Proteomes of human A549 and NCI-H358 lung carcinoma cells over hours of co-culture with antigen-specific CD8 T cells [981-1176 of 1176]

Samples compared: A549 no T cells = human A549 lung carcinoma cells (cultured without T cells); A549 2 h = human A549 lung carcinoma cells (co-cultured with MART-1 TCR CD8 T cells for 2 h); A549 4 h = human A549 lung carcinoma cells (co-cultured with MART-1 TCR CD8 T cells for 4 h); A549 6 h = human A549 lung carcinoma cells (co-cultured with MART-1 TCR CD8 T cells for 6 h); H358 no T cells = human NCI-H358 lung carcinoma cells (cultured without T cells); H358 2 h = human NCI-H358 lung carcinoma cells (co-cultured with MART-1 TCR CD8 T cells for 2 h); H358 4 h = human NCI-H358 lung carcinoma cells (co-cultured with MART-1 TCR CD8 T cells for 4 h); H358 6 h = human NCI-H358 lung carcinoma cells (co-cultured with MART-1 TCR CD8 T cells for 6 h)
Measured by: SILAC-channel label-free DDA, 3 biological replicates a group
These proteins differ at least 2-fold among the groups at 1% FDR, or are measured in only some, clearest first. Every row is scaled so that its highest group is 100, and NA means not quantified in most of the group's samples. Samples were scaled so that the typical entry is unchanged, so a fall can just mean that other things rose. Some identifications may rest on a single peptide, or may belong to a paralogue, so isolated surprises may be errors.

| gene | protein | A549 no T cells | A549 2 h | A549 4 h | A549 6 h | H358 no T cells | H358 2 h | H358 4 h | H358 6 h |
| --- | --- | --- | --- | --- | --- | --- | --- | --- | --- |
| SRSF6 | Serine/arginine-rich splicing factor 6 | 59 | 47 | 51 | 46 | 100 | 65 | 75 | 100 |
| SRSF2 | Serine/arginine-rich splicing factor 2 | 40 | 36 | 40 | 40 | 100 | 55 | 61 | 76 |
| DDX46 | Probable ATP-dependent RNA helicase DDX46 | 54 | 91 | 100 | 77 | 32 | 71 | 80 | 41 |
| TPT1 | Translationally-controlled tumor protein | 49 | 58 | 54 | 43 | 71 | 65 | 56 | 100 |
| BZW1 | eIF5-mimic protein 2 | 70 | 100 | 84 | 79 | 69 | 73 | 95 | 35 |
| KPNA2 | Importin subunit alpha-1 | 44 | 58 | 57 | 39 | 70 | 85 | 76 | 100 |
| RBBP7 | Histone-binding protein RBBP7 | 50 | 33 | 44 | 41 | 69 | 58 | 77 | 100 |
| NHERF1 | Na(+)/H(+) exchange regulatory cofactor NHE-RF1 | 55 | 39 | 36 | 35 | 82 | 61 | 55 | 100 |
| DLD | Dihydrolipoyl dehydrogenase, mitochondrial | 100 | 82 | 70 | 83 | 56 | 44 | 47 | 43 |
| RHOA | Transforming protein RhoA | 43 | 42 | 41 | 33 | 76 | 51 | 64 | 100 |
| PRDX3 | Thioredoxin-dependent peroxide reductase, mitochondrial | 100 | 82 | 81 | 71 | 56 | 42 | 43 | 54 |
| DDX1 | ATP-dependent RNA helicase DDX1 | 87 | 95 | 98 | 100 | 62 | 74 | 81 | 37 |
| RCN1 | Reticulocalbin-1 | 100 | 85 | 80 | 76 | 77 | 44 | 52 | 78 |
| RPS3A | Small ribosomal subunit protein eS1 | 89 | 90 | 93 | 100 | 78 | 64 | 51 | 32 |
| GSTK1 | Glutathione S-transferase kappa 1 | 98 | 86 | 82 | 100 | 45 | 65 | 54 | 41 |
| SEC31A | Protein transport protein Sec31A | 100 | 70 | 95 | 85 | 41 | 68 | 68 | 34 |
| CAPZA1 | F-actin-capping protein subunit alpha-1 | 41 | 45 | 51 | 51 | 65 | 100 | 69 | 80 |
| STIP1 | Stress-induced-phosphoprotein 1 | 52 | 39 | 44 | 43 | 48 | 45 | 48 | 100 |
| EWSR1 | RNA-binding protein EWS | 36 | 41 | 37 | 45 | 86 | 83 | 74 | 100 |
| PPP2R1A | Serine/threonine-protein phosphatase 2A 65 kDa regulatory subunit A alpha isoform | 74 | 57 | 46 | 50 | 81 | 53 | 61 | 100 |
| RAP1A | Ras-related protein Rap-1A | 84 | 76 | 98 | 100 | 59 | 36 | 71 | 56 |
| PCLAF | PCNA-associated factor | NA | 89 | 21 | NA | 59 | 76 | 67 | 100 |
| NUCB1 | Nucleobindin-1 | 51 | 36 | 42 | 42 | 61 | 46 | 76 | 100 |
| RTN4 | Reticulon-4 | 87 | 68 | 100 | 69 | 69 | 46 | 84 | 63 |
| TCP1 | T-complex protein 1 subunit alpha | 100 | 69 | 93 | 93 | 60 | 49 | 67 | 47 |
| TRAP1 | Heat shock protein 75 kDa, mitochondrial | 97 | 90 | 92 | 100 | 50 | 70 | 71 | 44 |
| GORASP2 | Golgi reassembly-stacking protein 2 | 57 | 51 | 39 | 42 | 80 | 63 | 81 | 100 |
| DHCR24 | Delta(24)-sterol reductase | NA | NA | NA | NA | 38 | 100 | 30 | 18 |
| QDPR | Dihydropteridine reductase | 69 | 76 | 99 | 100 | 39 | 44 | 42 | 39 |
| HEXA | Beta-hexosaminidase subunit alpha | 42 | 66 | 46 | 49 | 68 | 39 | 69 | 100 |
| MT-CO2 | Cytochrome c oxidase subunit 2 | 100 | 66 | 76 | 82 | 59 | 40 | 46 | 60 |
| CAD | Multifunctional protein CAD | 89 | 100 | 85 | 85 | 46 | 71 | 51 | 40 |
| CAST | Calpastatin | 97 | 85 | 89 | 88 | 48 | 44 | 40 | 100 |
| EEF1D | Elongation factor 1-delta | 52 | 37 | 51 | 53 | 66 | 66 | 58 | 100 |
| SMARCC2 | SWI/SNF complex subunit SMARCC2 | 52 | 51 | 54 | 35 | 69 | 73 | 100 | 100 |
| PCNA | Proliferating cell nuclear antigen | 59 | 47 | 47 | 53 | 82 | 53 | 58 | 100 |
| GGH | Gamma-glutamyl hydrolase | 90 | 56 | 100 | 65 | NA | NA | NA | NA |
| PRPF40A | Pre-mRNA-processing factor 40 homolog A | 38 | 53 | 40 | 51 | 71 | 69 | 75 | 100 |
| RPLP0/RPLP0P6 | Large ribosomal subunit protein uL10 | 97 | 86 | 93 | 100 | 47 | 54 | 59 | 46 |
| KPNB1 | Importin subunit beta-1 | 62 | 46 | 51 | 48 | 76 | 60 | 70 | 100 |
| PAFAH1B3 | Platelet-activating factor acetylhydrolase IB subunit alpha1 | 44 | 53 | 38 | 50 | 90 | 66 | 68 | 100 |
| MAP2K3 | Dual specificity mitogen-activated protein kinase kinase 3 | NA | 100 | 47 | 62 | NA | NA | NA | NA |
| CKAP4 | Cytoskeleton-associated protein 4 | 100 | 84 | 95 | 85 | 63 | 40 | 46 | 64 |
| HINT1 | Adenosine 5'-monophosphoramidase HINT1 | 91 | 93 | 100 | 86 | 51 | 48 | 44 | 93 |
| FAM136A | Protein FAM136A | 50 | 47 | 46 | 53 | 100 | 68 | 69 | 93 |
| RAB11B | Ras-related protein Rab-11B | 43 | 40 | 45 | 47 | 100 | 62 | 68 | 79 |
| DPP3 | Dipeptidyl peptidase 3 | 100 | 80 | 83 | 76 | 40 | 38 | 37 | 38 |
| RPS5 | Small ribosomal subunit protein uS7 | 72 | 84 | 74 | 100 | 83 | 37 | 57 | 61 |
| RPLP2 | Large ribosomal subunit protein P2 | 60 | 46 | 50 | 45 | 79 | 47 | 51 | 100 |
| ANXA5 | Annexin A5 | 49 | 47 | 44 | 47 | 72 | 59 | 56 | 100 |
| KPNA4 | Importin subunit alpha-3 | 47 | 58 | 48 | 47 | 99 | 84 | 100 | 94 |
| CEP170 | Centrosomal protein of 170 kDa | 99 | 100 | 79 | 72 | NA | NA | NA | 45 |
| CDC5L | Cell division cycle 5-like protein | 41 | 39 | 47 | 69 | 60 | 79 | 59 | 100 |
| CTSA | Lysosomal protective protein | 51 | 39 | 52 | 37 | 99 | 100 | 92 | 90 |
| TUBA1A | Tubulin alpha-1A chain | 89 | 96 | 87 | 100 | 44 | 77 | 59 | 40 |
| HSD17B10 | 3-hydroxyacyl-CoA dehydrogenase type-2 | 50 | 50 | 59 | 54 | 68 | 70 | 100 | 57 |
| RAI14 | Ankycorbin | 51 | 47 | 50 | 48 | 91 | 66 | 100 | 93 |
| PLA2G4A | Cytosolic phospholipase A2 | 79 | 100 | 63 | 90 | NA | NA | NA | NA |
| ACIN1 | Apoptotic chromatin condensation inducer in the nucleus | 62 | 39 | 42 | 44 | 76 | 69 | 74 | 100 |
| PML | Protein PML | NA | NA | NA | NA | 66 | 62 | 78 | 100 |
| SLFN5 | Schlafen family member 5 | NA | NA | NA | NA | 60 | 100 | 58 | 13 |
| CCT7 | T-complex protein 1 subunit eta | 100 | 84 | 99 | 98 | 55 | 71 | 45 | 45 |
| PNN | Pinin | 72 | 47 | 58 | 56 | 81 | 86 | 91 | 100 |
| PCBD1 | Pterin-4-alpha-carbinolamine dehydratase | 69 | 100 | 56 | 66 | NA | NA | NA | NA |
| SLC35F6 | Solute carrier family 35 member F6 | 61 | 27 | 100 | 69 | NA | NA | NA | NA |
| DDT/DDTL | D-dopachrome decarboxylase | 100 | 100 | 82 | 92 | 44 | 42 | 53 | 87 |
| PAICS | Bifunctional phosphoribosylaminoimidazole carboxylase/phosphoribosylaminoimidazole succinocarboxamide synthetase | 51 | 62 | 43 | 53 | 60 | 100 | 75 | 60 |
| BST2 | Bone marrow stromal antigen 2 | NA | NA | NA | NA | 74 | 49 | 40 | 100 |
| NUTF2 | Nuclear transport factor 2 | 52 | 53 | 42 | 58 | 69 | 61 | 42 | 100 |
| SDHA | Succinate dehydrogenase [ubiquinone] flavoprotein subunit, mitochondrial | 78 | 100 | 85 | 95 | 86 | 71 | 87 | 42 |
| SUCLA2 | Succinate--CoA ligase [ADP-forming] subunit beta, mitochondrial | 89 | 87 | 94 | 100 | 44 | 71 | 81 | 46 |
| OPA1 | Dynamin-like GTPase OPA1, mitochondrial | 52 | 50 | 58 | 50 | 99 | 92 | 100 | 93 |
| COPS7B | COP9 signalosome complex subunit 7b | NA | NA | NA | NA | 100 | NA | 17 | 26 |
| TMA7B/TMA7 | Translation machinery-associated protein 7B | NA | 25 | NA | NA | 47 | 49 | 67 | 100 |
| BCLAF1 | Bcl-2-associated transcription factor 1 | 49 | 47 | 54 | 43 | 49 | 70 | 100 | 76 |
| ATP5PD | ATP synthase peripheral stalk subunit d, mitochondrial | 78 | 71 | 73 | 63 | 65 | 44 | 59 | 100 |
| NEK9 | Serine/threonine-protein kinase Nek9 | 46 | 100 | 52 | 83 | NA | NA | NA | NA |
| SUMO3 | Small ubiquitin-related modifier 3 | NA | NA | NA | NA | 50 | 62 | 22 | 100 |
| DDX39B | Spliceosome RNA helicase DDX39B | 59 | 49 | 51 | 61 | 77 | 77 | 100 | 58 |
| EEF1B2 | Elongation factor 1-beta | 65 | 53 | 44 | 52 | 73 | 62 | 54 | 100 |
| CGN | Cingulin | NA | NA | NA | NA | 64 | 48 | 38 | 100 |
| SLC27A2 | Long-chain fatty acid transport protein 2 | 72 | 82 | 80 | 100 | NA | NA | NA | NA |
| HSPA9 | Stress-70 protein, mitochondrial | 63 | 47 | 55 | 54 | 77 | 52 | 59 | 100 |
| HNRNPH3 | Heterogeneous nuclear ribonucleoprotein H3 | 46 | 50 | 57 | 58 | 100 | 54 | 71 | 83 |
| CAPS | Calcyphosin | NA | NA | NA | NA | 30 | 50 | 40 | 100 |
| SOD1 | Superoxide dismutase [Cu-Zn] | 84 | 84 | 92 | 79 | 84 | 47 | 55 | 100 |
| MAN2C1 | Alpha-mannosidase 2C1 | NA | NA | NA | 100 | NA | 38 | NA | NA |
| GARS1 | Glycine--tRNA ligase | 84 | 96 | 87 | 100 | 53 | 87 | 55 | 49 |
| ADAM15 | Disintegrin and metalloproteinase domain-containing protein 15 | NA | NA | NA | NA | 100 | 55 | 63 | 58 |
| ANXA13 | Annexin A13 | 44 | 65 | 100 | 91 | NA | NA | NA | NA |
| GNG5 | Guanine nucleotide-binding protein G(I)/G(S)/G(O) subunit gamma-5 | NA | NA | NA | 24 | 51 | NA | 33 | 100 |
| EIF3K | Eukaryotic translation initiation factor 3 subunit K | 82 | 96 | 56 | 75 | 59 | 53 | 49 | 100 |
| MOB1A | MOB kinase activator 1A | 100 | 58 | 42 | 43 | NA | 35 | 22 | NA |
| GALNT1 | Polypeptide N-acetylgalactosaminyltransferase 1 | 75 | 97 | 100 | 61 | NA | NA | NA | NA |
| AKR1B10 | Aldo-keto reductase family 1 member B10 | 100 | 100 | 86 | 95 | NA | NA | NA | NA |
| NES | Nestin | NA | NA | NA | NA | 26 | 28 | 37 | 100 |
| GMFG | Glia maturation factor gamma | 63 | NA | NA | 33 | 79 | 39 | NA | 100 |
| HMOX1 | Heme oxygenase 1 | 85 | 100 | 90 | 70 | NA | NA | NA | NA |
| IQGAP2 | Ras GTPase-activating-like protein IQGAP2 | NA | 100 | 27 | 85 | NA | 50 | 38 | NA |
| NIT2 | Omega-amidase NIT2 | 75 | 100 | 98 | 99 | NA | NA | NA | NA |
| PAG1 | Phosphoprotein associated with glycosphingolipid-enriched microdomains 1 | NA | NA | NA | NA | 37 | 21 | 54 | 100 |
| VAMP8 | Vesicle-associated membrane protein 8 | NA | NA | NA | NA | 100 | 51 | 54 | 95 |
| SNCG | Gamma-synuclein | NA | NA | NA | NA | 51 | 49 | 59 | 100 |
| SERF2 | Small EDRK-rich factor 2 | NA | 100 | 39 | 28 | 32 | 25 | NA | NA |
| ALDH1L1 | Cytosolic 10-formyltetrahydrofolate dehydrogenase | 30 | 37 | 35 | 43 | NA | NA | 100 | 43 |
| LAMC2 | Laminin subunit gamma-2 | NA | NA | NA | NA | 39 | 100 | 82 | 76 |
| PRDX2 | Peroxiredoxin-2 | NA | NA | NA | NA | 99 | 90 | 100 | 83 |
| IFI16 | Gamma-interferon-inducible protein 16 | NA | NA | NA | NA | 87 | 96 | 100 | 29 |
| ECH1 | Delta(3,5)-Delta(2,4)-dienoyl-CoA isomerase, mitochondrial | 89 | 100 | 86 | 84 | NA | NA | NA | NA |
| MUC5AC | Mucin-5AC | 91 | 100 | 68 | 57 | NA | NA | NA | NA |
| DNAH8 | Dynein axonemal heavy chain 8 | 79 | 100 | NA | 96 | NA | 47 | NA | NA |
| OXCT1 | Succinyl-CoA:3-ketoacid coenzyme A transferase 1, mitochondrial | NA | NA | NA | NA | 61 | 92 | 100 | 36 |
| UTP23 | rRNA-processing protein UTP23 homolog | 100 | 54 | 68 | 80 | NA | NA | NA | NA |
| GNAI1 | Guanine nucleotide-binding protein G(i) subunit alpha-1 | 32 | 45 | 100 | 52 | NA | NA | NA | NA |
| TPX2 | Targeting protein for Xklp2 | NA | NA | NA | NA | 32 | 65 | 100 | 74 |
| IDE | Insulin-degrading enzyme | 74 | 100 | 91 | 82 | NA | NA | NA | NA |
| CNTN1 | Contactin-1 | 79 | 100 | 83 | 46 | NA | NA | NA | NA |
| HK2 | Hexokinase-2 | NA | NA | NA | NA | 65 | 72 | 100 | 36 |
| PAGE5 | P antigen family member 5 | NA | NA | NA | NA | 58 | 47 | 53 | 100 |
| VCPIP1 | Deubiquitinating protein VCPIP1 | NA | 100 | 37 | 88 | NA | NA | NA | NA |
| ACAA2 | 3-ketoacyl-CoA thiolase, mitochondrial | 100 | 98 | 79 | 94 | NA | NA | NA | NA |
| ST14 | Suppressor of tumorigenicity 14 protein | NA | NA | NA | NA | 54 | 100 | 62 | 39 |
| ATE1 | Arginyl-tRNA--protein transferase 1 | 48 | NA | NA | 100 | NA | NA | NA | NA |
| L1RE1 | LINE-1 retrotransposable element ORF1 protein | NA | NA | NA | NA | 100 | 72 | 42 | 71 |
| NNMT | Nicotinamide N-methyltransferase | 46 | 100 | 55 | 69 | NA | NA | NA | NA |
| CYP2S1 | Cytochrome P450 2S1 | 50 | 59 | 86 | 100 | NA | NA | NA | NA |
| VPS13C | Intermembrane lipid transfer protein VPS13C | 65 | 100 | 76 | 80 | NA | NA | NA | NA |
| JMJD1C | Probable JmjC domain-containing histone demethylation protein 2C | NA | NA | NA | NA | NA | NA | 37 | 100 |
| SCEL | Sciellin | NA | NA | NA | NA | 51 | 90 | 100 | 61 |
| HKDC1 | Hexokinase HKDC1 | 46 | 100 | 67 | 79 | NA | NA | NA | NA |
| SPINT1 | Kunitz-type protease inhibitor 1 | NA | NA | NA | NA | 100 | 54 | 44 | 53 |
| SERPINB9 | Serpin B9 | 58 | 63 | 50 | 100 | NA | NA | NA | NA |
| MME | Neprilysin | NA | NA | NA | NA | 56 | 54 | 54 | 100 |
| MAOA | Amine oxidase [flavin-containing] A | NA | NA | NA | NA | 66 | 87 | 100 | 43 |
| CPS1 | Carbamoyl-phosphate synthase [ammonia], mitochondrial | 100 | 92 | 100 | 94 | NA | NA | NA | NA |
| OFD1 | Centriole and centriolar satellite protein OFD1 | NA | NA | NA | NA | NA | 58 | 100 | 79 |
| SCIN | Scinderin | NA | NA | NA | NA | 48 | 72 | 100 | 50 |
| DPY30 | Protein dpy-30 homolog | 63 | NA | NA | NA | 78 | 35 | 100 | 96 |
| SPANXA1 | Sperm protein associated with the nucleus on the X chromosome A | NA | NA | NA | NA | 60 | 47 | 78 | 100 |
| H2BC1 | Histone H2B type 1-A | NA | NA | NA | NA | 90 | 100 | 47 | 77 |
| TNS3 | Tensin-3 | 95 | 100 | 70 | 90 | NA | NA | NA | NA |
| S100A14 | Protein S100-A14 | NA | NA | NA | NA | 51 | 52 | 74 | 100 |
| S100A2 | Protein S100-A2 | NA | NA | NA | NA | 73 | 55 | 77 | 100 |
| LAD1 | Ladinin-1 | NA | NA | NA | NA | 95 | 61 | 72 | 100 |
| TJP2 | Tight junction protein 2 | NA | NA | NA | NA | 45 | 85 | 93 | 100 |
| CNNM2 | Metal transporter CNNM2 | NA | NA | NA | NA | 100 | NA | NA | 54 |
| MT-CO3 | Cytochrome c oxidase subunit 3 | 74 | 82 | 100 | 91 | NA | NA | NA | NA |
| LSM7 | U6 snRNA-associated Sm-like protein LSm7 | NA | NA | NA | NA | 100 | 60 | 73 | 72 |
| SPANXC/SPANXD | Sperm protein associated with the nucleus on the X chromosome C | NA | NA | NA | NA | 88 | 54 | 70 | 100 |
| ARHGDIB | Rho GDP-dissociation inhibitor 2 | NA | NA | NA | NA | 62 | 100 | 77 | 71 |
| PLAA | Phospholipase A-2-activating protein | 55 | 100 | 76 | 69 | NA | NA | NA | NA |
| TXNL1 | Thioredoxin-like protein 1 | 57 | 100 | 95 | 100 | NA | NA | NA | NA |
| DNM1 | Dynamin-1 | 100 | 58 | 49 | 49 | NA | NA | NA | NA |
| EPCAM | Epithelial cell adhesion molecule | NA | NA | NA | NA | 100 | 78 | 60 | 62 |
| ABCB8 | Mitochondrial potassium channel ATP-binding subunit | NA | NA | NA | NA | 73 | 100 | 58 | 90 |
| CORO1A | Coronin-1A | NA | NA | NA | NA | 60 | 84 | 100 | 67 |
| ANXA6 | Annexin A6 | 58 | 73 | 75 | 100 | NA | NA | NA | NA |
| YIF1A | Protein YIF1A | NA | 59 | NA | 100 | NA | NA | NA | NA |
| RLIG1 | RNA ligase 1 | 94 | NA | 88 | 62 | 99 | NA | 93 | 100 |
| FKBP11 | Peptidyl-prolyl cis-trans isomerase FKBP11 | 61 | 58 | 100 | 77 | NA | NA | NA | NA |
| CEACAM6 | Cell adhesion molecule CEACAM6 | 77 | 71 | 100 | 62 | NA | NA | NA | NA |
| RAB25 | Ras-related protein Rab-25 | NA | NA | NA | NA | 89 | 66 | 100 | 61 |
| SP140L | Nuclear body protein SP140-like protein | NA | NA | NA | NA | 100 | NA | 57 | 87 |
| TMEM205 | Transmembrane protein 205 | 100 | 91 | 87 | 89 | NA | NA | NA | NA |
| KYNU | Kynureninase | 88 | 100 | 73 | 93 | NA | NA | NA | NA |
| ICAM1 | Intercellular adhesion molecule 1 | NA | NA | NA | NA | 100 | 73 | 69 | 89 |
| ARHGEF17 | Rho guanine nucleotide exchange factor 17 | NA | NA | NA | NA | 100 | NA | 81 | 78 |
| SLC25A25/SLC25A23 | Mitochondrial adenyl nucleotide antiporter SLC25A25 | 70 | 60 | NA | NA | 100 | NA | NA | NA |
| HGD | Homogentisate 1,2-dioxygenase | 81 | 89 | 68 | 100 | NA | NA | NA | NA |
| RPS27L | Ribosomal protein eS27-like | 86 | 85 | 100 | 86 | NA | NA | NA | NA |
| SPECC1 | Cytospin-B | 100 | 82 | 71 | 77 | NA | NA | NA | NA |
| ABCC2 | ATP-binding cassette sub-family C member 2 | 92 | 68 | 100 | 75 | NA | NA | NA | NA |
| SERPINB5 | Serpin B5 | NA | NA | NA | NA | 83 | 100 | 95 | 71 |
| SPANXB1 | Sperm protein associated with the nucleus on the X chromosome B1 | NA | NA | NA | NA | 69 | 66 | 84 | 100 |
| HIC2 | Hypermethylated in cancer 2 protein | NA | NA | NA | NA | 68 | 100 | 80 | 97 |
| TACSTD2 | Tumor-associated calcium signal transducer 2 | NA | NA | NA | NA | 100 | 94 | 69 | 92 |
| AKR1C1 | Aldo-keto reductase family 1 member C1 | 79 | 100 | 79 | 81 | NA | NA | NA | NA |
| ADIRF | Adipogenesis regulatory factor | NA | NA | NA | NA | 88 | 73 | 77 | 100 |
| MID1 | E3 ubiquitin-protein ligase Midline-1 | 84 | 100 | 81 | 73 | NA | NA | NA | NA |
| CA12 | Carbonic anhydrase 12 | 100 | 77 | 93 | 72 | NA | NA | NA | NA |
| CPLX2 | Complexin-2 | 100 | 92 | 82 | 78 | NA | NA | NA | NA |
| SYNPO | Synaptopodin | 100 | 73 | 94 | 95 | NA | NA | NA | NA |
| AKR1D1 | Aldo-keto reductase family 1 member D1 | 80 | 100 | 84 | 85 | NA | NA | NA | NA |
| H1-3 | Histone H1.3 | 91 | 74 | 100 | 83 | NA | NA | NA | NA |
| EHD2 | EH domain-containing protein 2 | 94 | 100 | 77 | 95 | NA | NA | NA | NA |
| SHTN1 | Shootin-1 | 100 | 78 | 92 | 88 | NA | NA | NA | NA |
| ABCC3 | ATP-binding cassette sub-family C member 3 | 89 | 82 | 100 | 83 | NA | NA | NA | NA |
| IGF2BP1 | Insulin-like growth factor 2 mRNA-binding protein 1 | 99 | 90 | 83 | 100 | NA | NA | NA | NA |
| SQOR | Sulfide:quinone oxidoreductase, mitochondrial | 93 | 95 | 86 | 100 | NA | NA | NA | NA |
| UCHL1 | Ubiquitin carboxyl-terminal hydrolase isozyme L1 | 100 | 94 | 89 | 89 | NA | NA | NA | NA |
| AKAP12 | A-kinase anchor protein 12 | 100 | 91 | 87 | 97 | NA | NA | NA | NA |
| TST | Thiosulfate sulfurtransferase | 100 | 90 | 96 | 94 | NA | NA | NA | NA |
| AKR1C2 | Aldo-keto reductase family 1 member C2 | 92 | 100 | 98 | 93 | NA | NA | NA | NA |
| SNX15 | Sorting nexin-15 | NA | NA | NA | NA | 100 | NA | NA | NA |
| RREB1 | Ras-responsive element-binding protein 1 | NA | NA | NA | NA | NA | NA | NA | 100 |
| LAMB2 | Laminin subunit beta-2 | NA | NA | NA | NA | 100 | NA | NA | NA |